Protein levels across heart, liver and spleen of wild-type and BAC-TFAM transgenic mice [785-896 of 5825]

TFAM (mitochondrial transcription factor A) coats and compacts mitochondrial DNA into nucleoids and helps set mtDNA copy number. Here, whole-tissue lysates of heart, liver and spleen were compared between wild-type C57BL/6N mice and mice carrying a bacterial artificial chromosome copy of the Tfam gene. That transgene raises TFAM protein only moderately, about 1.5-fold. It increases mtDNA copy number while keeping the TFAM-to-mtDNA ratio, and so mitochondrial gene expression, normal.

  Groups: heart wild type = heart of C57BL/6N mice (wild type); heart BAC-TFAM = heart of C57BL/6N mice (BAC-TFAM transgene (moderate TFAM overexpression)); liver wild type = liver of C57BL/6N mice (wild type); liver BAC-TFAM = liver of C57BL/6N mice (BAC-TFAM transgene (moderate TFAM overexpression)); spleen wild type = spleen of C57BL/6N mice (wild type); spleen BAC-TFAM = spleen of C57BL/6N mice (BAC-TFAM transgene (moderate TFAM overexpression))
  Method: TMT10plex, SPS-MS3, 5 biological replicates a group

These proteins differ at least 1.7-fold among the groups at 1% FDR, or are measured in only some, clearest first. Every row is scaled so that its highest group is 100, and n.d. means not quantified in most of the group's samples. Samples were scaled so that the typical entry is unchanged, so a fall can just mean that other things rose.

Protein-L-isoaspartate(D-aspartate) O-methyltransferase (Pcmt1): heart wild type = 91, heart BAC-TFAM = 100, liver wild type = 8, liver BAC-TFAM = 9, spleen wild type = 8, spleen BAC-TFAM = 9; DNA repair protein XRCC1 (Xrcc1): heart wild type = 5, heart BAC-TFAM = 5, liver wild type = 65, liver BAC-TFAM = 61, spleen wild type = 87, spleen BAC-TFAM = 100; Pre-B-cell leukemia transcription factor 3 (Pbx3): heart wild type = 10, heart BAC-TFAM = 5, liver wild type = 1, liver BAC-TFAM = 1, spleen wild type = 100, spleen BAC-TFAM = 86; Mitochondrial dicarboxylate carrier (Slc25a10): heart wild type = 8, heart BAC-TFAM = 10, liver wild type = 88, liver BAC-TFAM = 100, spleen wild type = 2, spleen BAC-TFAM = 2; Serine/threonine-protein phosphatase 4 regulatory subunit 2 (Ppp4r2): heart wild type = 4, heart BAC-TFAM = 5, liver wild type = 62, liver BAC-TFAM = 59, spleen wild type = 100, spleen BAC-TFAM = 96; RNA-binding region-containing protein 3 (Rnpc3): heart wild type = 2, heart BAC-TFAM = 3, liver wild type = 19, liver BAC-TFAM = 20, spleen wild type = 93, spleen BAC-TFAM = 100; Desmin (Des): heart wild type = 100, heart BAC-TFAM = 94, liver wild type = 5, liver BAC-TFAM = 5, spleen wild type = 23, spleen BAC-TFAM = 22; LYR motif-containing protein 9 (Lyrm9): heart wild type = 99, heart BAC-TFAM = 100, liver wild type = 23, liver BAC-TFAM = 22, spleen wild type = 5, spleen BAC-TFAM = 5; Glucocorticoid modulatory element-binding protein 2 (Gmeb2): heart wild type = 4, heart BAC-TFAM = 4, liver wild type = 14, liver BAC-TFAM = 15, spleen wild type = 100, spleen BAC-TFAM = 96; Epimerase family protein SDR39U1 (Sdr39u1): heart wild type = 74, heart BAC-TFAM = 100, liver wild type = 10, liver BAC-TFAM = 10, spleen wild type = 3, spleen BAC-TFAM = 3.
Transcriptional repressor p66 alpha (Gatad2a): heart wild type = 4, heart BAC-TFAM = 5, liver wild type = 36, liver BAC-TFAM = 35, spleen wild type = 100, spleen BAC-TFAM = 100; Nucleolar GTP-binding protein 2 (Gnl2): heart wild type = 8, heart BAC-TFAM = 7, liver wild type = 4, liver BAC-TFAM = 3, spleen wild type = 100, spleen BAC-TFAM = 94; MAGUK p55 subfamily member 7 (Mpp7): heart wild type = 100, heart BAC-TFAM = 97, liver wild type = 4, liver BAC-TFAM = 4, spleen wild type = 7, spleen BAC-TFAM = 7; Platelet glycoprotein Ib alpha chain (Gp1ba): heart wild type = 6, heart BAC-TFAM = 7, liver wild type = 4, liver BAC-TFAM = 4, spleen wild type = 100, spleen BAC-TFAM = 88; Cytochrome b-c1 complex subunit 6, mitochondrial (Uqcrh): heart wild type = 100, heart BAC-TFAM = 82, liver wild type = 18, liver BAC-TFAM = 17, spleen wild type = 4, spleen BAC-TFAM = 3; Coiled-coil-helix-coiled-coil-helix domain-containing protein 7 (Chchd7): heart wild type = 100, heart BAC-TFAM = 94, liver wild type = 9, liver BAC-TFAM = 8, spleen wild type = 3, spleen BAC-TFAM = 3; EMILIN-2 (Emilin2): heart wild type = 99, heart BAC-TFAM = 100, liver wild type = n.d., liver BAC-TFAM = n.d., spleen wild type = 3, spleen BAC-TFAM = 2; Protocadherin 1 (Pcdh1): heart wild type = 17, heart BAC-TFAM = 16, liver wild type = 100, liver BAC-TFAM = 89, spleen wild type = 6, spleen BAC-TFAM = 6; LIM domain-containing protein 2 (Limd2): heart wild type = n.d., heart BAC-TFAM = n.d., liver wild type = 2, liver BAC-TFAM = 3, spleen wild type = 97, spleen BAC-TFAM = 100; ADP-ribosylation factor GTPase-activating protein 3 (Arfgap3): heart wild type = 2, heart BAC-TFAM = 3, liver wild type = 100, liver BAC-TFAM = 65, spleen wild type = 97, spleen BAC-TFAM = 92.
Choline dehydrogenase, mitochondrial (Chdh): heart wild type = n.d., heart BAC-TFAM = n.d., liver wild type = 93, liver BAC-TFAM = 100, spleen wild type = 2, spleen BAC-TFAM = 2; Pre-mRNA-splicing factor SLU7 (Slu7): heart wild type = 4, heart BAC-TFAM = 4, liver wild type = 23, liver BAC-TFAM = 20, spleen wild type = 96, spleen BAC-TFAM = 100; Peptidylprolyl isomerase domain and WD repeat-containing protein 1 (Ppwd1): heart wild type = 3, heart BAC-TFAM = 4, liver wild type = 13, liver BAC-TFAM = 18, spleen wild type = 100, spleen BAC-TFAM = 100; Fibrillin-1 (Fbn1): heart wild type = 100, heart BAC-TFAM = 55, liver wild type = 1, liver BAC-TFAM = 2, spleen wild type = 32, spleen BAC-TFAM = 23; Glycerol kinase (Gk): heart wild type = 63, heart BAC-TFAM = 66, liver wild type = 59, liver BAC-TFAM = 100, spleen wild type = 4, spleen BAC-TFAM = 3; NFX1-type zinc finger-containing protein 1 (Znfx1): heart wild type = 7, heart BAC-TFAM = 6, liver wild type = 97, liver BAC-TFAM = 100, spleen wild type = 43, spleen BAC-TFAM = 47; NAD kinase 2, mitochondrial (Nadk2): heart wild type = 22, heart BAC-TFAM = 28, liver wild type = 100, liver BAC-TFAM = 96, spleen wild type = 5, spleen BAC-TFAM = 5; Phospholipase DDHD1 (Ddhd1): heart wild type = n.d., heart BAC-TFAM = n.d., liver wild type = 3, liver BAC-TFAM = 3, spleen wild type = 100, spleen BAC-TFAM = 91; GRIP and coiled-coil domain-containing protein 1 (Gcc1): heart wild type = 7, heart BAC-TFAM = 8, liver wild type = 100, liver BAC-TFAM = 91, spleen wild type = 44, spleen BAC-TFAM = 44; Protein PML (Pml): heart wild type = 4, heart BAC-TFAM = 5, liver wild type = 24, liver BAC-TFAM = 25, spleen wild type = 88, spleen BAC-TFAM = 100.
Peroxisomal trans-2-enoyl-CoA reductase (Pecr): heart wild type = 10, heart BAC-TFAM = 13, liver wild type = 83, liver BAC-TFAM = 100, spleen wild type = 2, spleen BAC-TFAM = 2; Metaxin-2 (Mtx2): heart wild type = 79, heart BAC-TFAM = 100, liver wild type = 12, liver BAC-TFAM = 15, spleen wild type = 2, spleen BAC-TFAM = 2; Protein bicaudal D homolog 2 (Bicd2): heart wild type = 100, heart BAC-TFAM = 99, liver wild type = 7, liver BAC-TFAM = 7, spleen wild type = 41, spleen BAC-TFAM = 38; Deubiquitinating protein VCPIP1 (Vcpip1): heart wild type = 9, heart BAC-TFAM = 10, liver wild type = 81, liver BAC-TFAM = 85, spleen wild type = 94, spleen BAC-TFAM = 100; ATP synthase F(1) complex subunit alpha, mitochondrial (Atp5f1a): heart wild type = 100, heart BAC-TFAM = 97, liver wild type = 23, liver BAC-TFAM = 22, spleen wild type = 6, spleen BAC-TFAM = 7; Lysosomal alpha-mannosidase (Man2b1): heart wild type = 6, heart BAC-TFAM = 5, liver wild type = 100, liver BAC-TFAM = 92, spleen wild type = 45, spleen BAC-TFAM = 41; N-acetyltaurine hydrolase (Pter): heart wild type = 22, heart BAC-TFAM = 22, liver wild type = 67, liver BAC-TFAM = 100, spleen wild type = 2, spleen BAC-TFAM = 2; Lipoamide acyltransferase component of branched-chain alpha-keto acid dehydrogenase complex, mitochondrial (Dbt): heart wild type = 100, heart BAC-TFAM = 91, liver wild type = 53, liver BAC-TFAM = 52, spleen wild type = 6, spleen BAC-TFAM = 6; PHD finger protein 10 (Phf10): heart wild type = 13, heart BAC-TFAM = 12, liver wild type = 3, liver BAC-TFAM = 3, spleen wild type = 100, spleen BAC-TFAM = 86; NAD kinase (Nadk): heart wild type = 4, heart BAC-TFAM = 4, liver wild type = 98, liver BAC-TFAM = 100, spleen wild type = 40, spleen BAC-TFAM = 39.
Bifunctional epoxide hydrolase 2 (Ephx2): heart wild type = 77, heart BAC-TFAM = 100, liver wild type = 96, liver BAC-TFAM = 90, spleen wild type = 4, spleen BAC-TFAM = 4; ADP-ribosylhydrolase like 1 (Adprhl1): heart wild type = 100, heart BAC-TFAM = 91, liver wild type = n.d., liver BAC-TFAM = n.d., spleen wild type = <1, spleen BAC-TFAM = <1; 1,4-alpha-glucan-branching enzyme (Gbe1): heart wild type = 28, heart BAC-TFAM = 28, liver wild type = 100, liver BAC-TFAM = 95, spleen wild type = 4, spleen BAC-TFAM = 4; Four and a half LIM domains protein 2 (Fhl2): heart wild type = 100, heart BAC-TFAM = 70, liver wild type = n.d., liver BAC-TFAM = n.d., spleen wild type = 2, spleen BAC-TFAM = 2; StAR-related lipid transfer protein 7, mitochondrial (Stard7): heart wild type = 86, heart BAC-TFAM = 100, liver wild type = 24, liver BAC-TFAM = 24, spleen wild type = 5, spleen BAC-TFAM = 5; Enoyl-CoA hydratase, mitochondrial (Echs1): heart wild type = 89, heart BAC-TFAM = 100, liver wild type = 40, liver BAC-TFAM = 40, spleen wild type = 6, spleen BAC-TFAM = 6; Hdc homolog, cell cycle regulator (Heca): heart wild type = n.d., heart BAC-TFAM = n.d., liver wild type = 4, liver BAC-TFAM = 4, spleen wild type = 87, spleen BAC-TFAM = 100; Nucleolar protein 9 (Nop9): heart wild type = n.d., heart BAC-TFAM = n.d., liver wild type = 3, liver BAC-TFAM = 2, spleen wild type = 100, spleen BAC-TFAM = 96; E3 ubiquitin-protein ligase CBL (Cbl): heart wild type = 16, heart BAC-TFAM = 18, liver wild type = 6, liver BAC-TFAM = 5, spleen wild type = 95, spleen BAC-TFAM = 100; ATP synthase F(1) complex subunit delta, mitochondrial (Atp5f1d): heart wild type = 100, heart BAC-TFAM = 95, liver wild type = 80, liver BAC-TFAM = 69, spleen wild type = 5, spleen BAC-TFAM = 4.
Dihydrolipoyllysine-residue acetyltransferase component of pyruvate dehydrogenase complex, mitochondrial (Dlat): heart wild type = 95, heart BAC-TFAM = 100, liver wild type = 18, liver BAC-TFAM = 16, spleen wild type = 6, spleen BAC-TFAM = 6; FYVE and coiled-coil domain-containing protein 1 (Fyco1): heart wild type = 97, heart BAC-TFAM = 100, liver wild type = 31, liver BAC-TFAM = 32, spleen wild type = 8, spleen BAC-TFAM = 8; Carbonic anhydrase 3 (Ca3): heart wild type = 3, heart BAC-TFAM = 3, liver wild type = 100, liver BAC-TFAM = 95, spleen wild type = 2, spleen BAC-TFAM = 2; Myosin-14 (Myh14): heart wild type = 97, heart BAC-TFAM = 100, liver wild type = 36, liver BAC-TFAM = 38, spleen wild type = 5, spleen BAC-TFAM = 5; Sideroflexin-1 (Sfxn1): heart wild type = 6, heart BAC-TFAM = 5, liver wild type = 100, liver BAC-TFAM = 97, spleen wild type = 31, spleen BAC-TFAM = 33; Probable ATP-dependent RNA helicase DDX10 (Ddx10): heart wild type = 4, heart BAC-TFAM = 3, liver wild type = 13, liver BAC-TFAM = 13, spleen wild type = 100, spleen BAC-TFAM = 99; Large ribosomal subunit protein mL40 (Mrpl40): heart wild type = 78, heart BAC-TFAM = 100, liver wild type = 26, liver BAC-TFAM = 22, spleen wild type = 5, spleen BAC-TFAM = 6; sn-1-specific diacylglycerol lipase ABHD11 (Abhd11): heart wild type = 100, heart BAC-TFAM = 94, liver wild type = 42, liver BAC-TFAM = 41, spleen wild type = 7, spleen BAC-TFAM = 8; Protein TASOR (Tasor): heart wild type = n.d., heart BAC-TFAM = n.d., liver wild type = 2, liver BAC-TFAM = 2, spleen wild type = 96, spleen BAC-TFAM = 100; Rho GTPase-activating protein 35 (Arhgap35): heart wild type = 9, heart BAC-TFAM = 10, liver wild type = 93, liver BAC-TFAM = 100, spleen wild type = 6, spleen BAC-TFAM = 4.
Lysosomal acid lipase/cholesteryl ester hydrolase (Lipa): heart wild type = 3, heart BAC-TFAM = 3, liver wild type = 86, liver BAC-TFAM = 100, spleen wild type = 13, spleen BAC-TFAM = 12; ATP synthase peripheral stalk subunit b, mitochondrial (Atp5pb): heart wild type = 98, heart BAC-TFAM = 100, liver wild type = 17, liver BAC-TFAM = 18, spleen wild type = 4, spleen BAC-TFAM = 4; EH domain-containing protein 3 (Ehd3): heart wild type = 6, heart BAC-TFAM = 6, liver wild type = 100, liver BAC-TFAM = 90, spleen wild type = 55, spleen BAC-TFAM = 56; Galectin-3-binding protein (Lgals3bp): heart wild type = 4, heart BAC-TFAM = 4, liver wild type = 89, liver BAC-TFAM = 94, spleen wild type = 100, spleen BAC-TFAM = 87; SEC24 homolog D, COPII coat complex component (Sec24d): heart wild type = 5, heart BAC-TFAM = 5, liver wild type = 100, liver BAC-TFAM = 95, spleen wild type = 14, spleen BAC-TFAM = 13; Receptor-interacting serine/threonine-protein kinase 3 (Ripk3): heart wild type = n.d., heart BAC-TFAM = n.d., liver wild type = 2, liver BAC-TFAM = 3, spleen wild type = 98, spleen BAC-TFAM = 100; Acetyl-coenzyme A thioesterase (Acot12): heart wild type = 1, heart BAC-TFAM = 1, liver wild type = 83, liver BAC-TFAM = 100, spleen wild type = 15, spleen BAC-TFAM = 14; V-type immunoglobulin domain-containing suppressor of T-cell activation (Vsir): heart wild type = 4, heart BAC-TFAM = 4, liver wild type = 31, liver BAC-TFAM = 25, spleen wild type = 99, spleen BAC-TFAM = 100; Diacylglycerol kinase zeta (Dgkz): heart wild type = 12, heart BAC-TFAM = 12, liver wild type = 5, liver BAC-TFAM = 6, spleen wild type = 98, spleen BAC-TFAM = 100; Rho guanine nucleotide exchange factor 11 (Arhgef11): heart wild type = 5, heart BAC-TFAM = 6, liver wild type = 54, liver BAC-TFAM = 56, spleen wild type = 95, spleen BAC-TFAM = 100.
RNA-binding protein 33 (Rbm33): heart wild type = 4, heart BAC-TFAM = 4, liver wild type = 25, liver BAC-TFAM = 25, spleen wild type = 100, spleen BAC-TFAM = 94; D-aminoacyl-tRNA deacylase 2 (Dtd2): heart wild type = 7, heart BAC-TFAM = 6, liver wild type = 97, liver BAC-TFAM = 100, spleen wild type = 92, spleen BAC-TFAM = 97; Secretory carrier-associated membrane protein 3 (Scamp3): heart wild type = 3, heart BAC-TFAM = 4, liver wild type = 100, liver BAC-TFAM = 80, spleen wild type = 11, spleen BAC-TFAM = 10; NADH dehydrogenase [ubiquinone] flavoprotein 1, mitochondrial (Ndufv1): heart wild type = 100, heart BAC-TFAM = 88, liver wild type = 18, liver BAC-TFAM = 15, spleen wild type = 7, spleen BAC-TFAM = 7; Nuclear valosin-containing protein-like (Nvl): heart wild type = 4, heart BAC-TFAM = 5, liver wild type = 10, liver BAC-TFAM = 9, spleen wild type = 100, spleen BAC-TFAM = 98; Serine hydroxymethyltransferase, cytosolic (Shmt1): heart wild type = 4, heart BAC-TFAM = 4, liver wild type = 75, liver BAC-TFAM = 100, spleen wild type = 6, spleen BAC-TFAM = 7; Tyrosine--tRNA ligase, mitochondrial (Yars2): heart wild type = 97, heart BAC-TFAM = 100, liver wild type = 47, liver BAC-TFAM = 47, spleen wild type = 4, spleen BAC-TFAM = 5; Tubulin alpha-8 chain (Tuba8): heart wild type = 89, heart BAC-TFAM = 100, liver wild type = n.d., liver BAC-TFAM = n.d., spleen wild type = 3, spleen BAC-TFAM = 3; Dedicator of cytokinesis protein 11 (Dock11): heart wild type = 4, heart BAC-TFAM = 5, liver wild type = n.d., liver BAC-TFAM = n.d., spleen wild type = 98, spleen BAC-TFAM = 100; NADH-ubiquinone oxidoreductase 75 kDa subunit, mitochondrial (Ndufs1): heart wild type = 100, heart BAC-TFAM = 90, liver wild type = 13, liver BAC-TFAM = 14, spleen wild type = 4, spleen BAC-TFAM = 4.
28S rRNA (cytosine-C(5))-methyltransferase (Nop2): heart wild type = 7, heart BAC-TFAM = 7, liver wild type = 47, liver BAC-TFAM = 45, spleen wild type = 100, spleen BAC-TFAM = 97; NADH dehydrogenase [ubiquinone] flavoprotein 2, mitochondrial (Ndufv2): heart wild type = 99, heart BAC-TFAM = 100, liver wild type = 19, liver BAC-TFAM = 16, spleen wild type = 5, spleen BAC-TFAM = 5; Ribosomal RNA small subunit methyltransferase NEP1 (Emg1): heart wild type = n.d., heart BAC-TFAM = n.d., liver wild type = 4, liver BAC-TFAM = 4, spleen wild type = 100, spleen BAC-TFAM = 84; CREB3 regulatory factor (Crebrf): heart wild type = 1, heart BAC-TFAM = 2, liver wild type = n.d., liver BAC-TFAM = n.d., spleen wild type = 100, spleen BAC-TFAM = 99; DNA/RNA-binding protein KIN17 (Kin): heart wild type = 6, heart BAC-TFAM = 6, liver wild type = 11, liver BAC-TFAM = 12, spleen wild type = 97, spleen BAC-TFAM = 100; GTP-binding protein (Ifi47): heart wild type = 4, heart BAC-TFAM = 5, liver wild type = 46, liver BAC-TFAM = 50, spleen wild type = 99, spleen BAC-TFAM = 100; Histone acetyltransferase p300 (Ep300): heart wild type = n.d., heart BAC-TFAM = n.d., liver wild type = 4, liver BAC-TFAM = 5, spleen wild type = 100, spleen BAC-TFAM = 97; B-cell lymphoma 6 protein homolog (Bcl6): heart wild type = n.d., heart BAC-TFAM = n.d., liver wild type = 2, liver BAC-TFAM = 2, spleen wild type = 100, spleen BAC-TFAM = 100; Phosphoserine phosphatase (Psph): heart wild type = 6, heart BAC-TFAM = 6, liver wild type = 40, liver BAC-TFAM = 37, spleen wild type = 100, spleen BAC-TFAM = 99; Apolipoprotein A-V (Apoa5): heart wild type = n.d., heart BAC-TFAM = n.d., liver wild type = 100, liver BAC-TFAM = 91, spleen wild type = 3, spleen BAC-TFAM = 2.
LLGL scribble cell polarity complex component 2 (Llgl2): heart wild type = 3, heart BAC-TFAM = 3, liver wild type = 100, liver BAC-TFAM = 99, spleen wild type = n.d., spleen BAC-TFAM = n.d.; Male-specific lethal 1 homolog (Msl1): heart wild type = 6, heart BAC-TFAM = 7, liver wild type = 3, liver BAC-TFAM = 3, spleen wild type = 100, spleen BAC-TFAM = 97; Laminin subunit alpha-5 (Lama5): heart wild type = 100, heart BAC-TFAM = 100, liver wild type = 7, liver BAC-TFAM = 7, spleen wild type = 24, spleen BAC-TFAM = 23; Polyadenylate-binding protein 2 (Pabpn1): heart wild type = 6, heart BAC-TFAM = 6, liver wild type = 33, liver BAC-TFAM = 34, spleen wild type = 87, spleen BAC-TFAM = 100; Formin binding protein 1 (Fnbp1): heart wild type = 10, heart BAC-TFAM = 10, liver wild type = 7, liver BAC-TFAM = 7, spleen wild type = 100, spleen BAC-TFAM = 99; Uridine 5'-monophosphate synthase (Umps): heart wild type = 3, heart BAC-TFAM = 4, liver wild type = 64, liver BAC-TFAM = 100, spleen wild type = 46, spleen BAC-TFAM = 44; Actin-binding LIM protein 1 (Ablim1): heart wild type = 97, heart BAC-TFAM = 100, liver wild type = 8, liver BAC-TFAM = 8, spleen wild type = 7, spleen BAC-TFAM = 7; Caveolae-associated protein 1 (Cavin1): heart wild type = 100, heart BAC-TFAM = 97, liver wild type = 5, liver BAC-TFAM = 5, spleen wild type = 12, spleen BAC-TFAM = 13; Glutamyl-tRNA(Gln) amidotransferase subunit B, mitochondrial (Gatb): heart wild type = 81, heart BAC-TFAM = 100, liver wild type = 10, liver BAC-TFAM = 10, spleen wild type = 5, spleen BAC-TFAM = 6; 5-taurinomethyluridine-[tRNA] synthase subunit MTO1, mitochondrial (Mto1): heart wild type = 100, heart BAC-TFAM = 88, liver wild type = n.d., liver BAC-TFAM = n.d., spleen wild type = 4, spleen BAC-TFAM = 4.
Phosphoethanolamine/phosphocholine phosphatase (Phospho1): heart wild type = 96, heart BAC-TFAM = 100, liver wild type = 2, liver BAC-TFAM = 2, spleen wild type = n.d., spleen BAC-TFAM = n.d.; Phosphatidylinositol 3,4,5-trisphosphate 5-phosphatase 2 (Inppl1): heart wild type = 100, heart BAC-TFAM = 98, liver wild type = 8, liver BAC-TFAM = 8, spleen wild type = 7, spleen BAC-TFAM = 6; Cytoplasmic polyadenylation element-binding protein 3 (Cpeb3): heart wild type = 100, heart BAC-TFAM = 85, liver wild type = 2, liver BAC-TFAM = 2, spleen wild type = n.d., spleen BAC-TFAM = n.d.; Nonsense-mediated mRNA decay factor SMG9 (Smg9): heart wild type = 5, heart BAC-TFAM = 7, liver wild type = 33, liver BAC-TFAM = 36, spleen wild type = 100, spleen BAC-TFAM = 98; Serine/threonine-protein kinase PAK 1 (Pak1): heart wild type = 94, heart BAC-TFAM = 100, liver wild type = 3, liver BAC-TFAM = 3, spleen wild type = 79, spleen BAC-TFAM = 78; NADH dehydrogenase [ubiquinone] 1 beta subcomplex subunit 11, mitochondrial (Ndufb11): heart wild type = 100, heart BAC-TFAM = 73, liver wild type = 27, liver BAC-TFAM = 22, spleen wild type = 4, spleen BAC-TFAM = 4; Mitotic deacetylase associated SANT domain protein (Mideas): heart wild type = 19, heart BAC-TFAM = 17, liver wild type = 7, liver BAC-TFAM = 7, spleen wild type = 100, spleen BAC-TFAM = 100; Starch-binding domain-containing protein 1 (Stbd1): heart wild type = 4, heart BAC-TFAM = 4, liver wild type = 100, liver BAC-TFAM = 81, spleen wild type = 11, spleen BAC-TFAM = 15; Echinoderm microtubule-associated protein-like 4 (Eml4): heart wild type = 7, heart BAC-TFAM = 6, liver wild type = 49, liver BAC-TFAM = 47, spleen wild type = 94, spleen BAC-TFAM = 100; Caspase-6 (Casp6): heart wild type = 7, heart BAC-TFAM = 7, liver wild type = 46, liver BAC-TFAM = 54, spleen wild type = 98, spleen BAC-TFAM = 100.
Zinc finger CCCH domain-containing protein 13 (Zc3h13): heart wild type = 5, heart BAC-TFAM = 5, liver wild type = 25, liver BAC-TFAM = 25, spleen wild type = 90, spleen BAC-TFAM = 100; Plakophilin-4 (Pkp4): heart wild type = 100, heart BAC-TFAM = 99, liver wild type = 58, liver BAC-TFAM = 54, spleen wild type = 6, spleen BAC-TFAM = 6.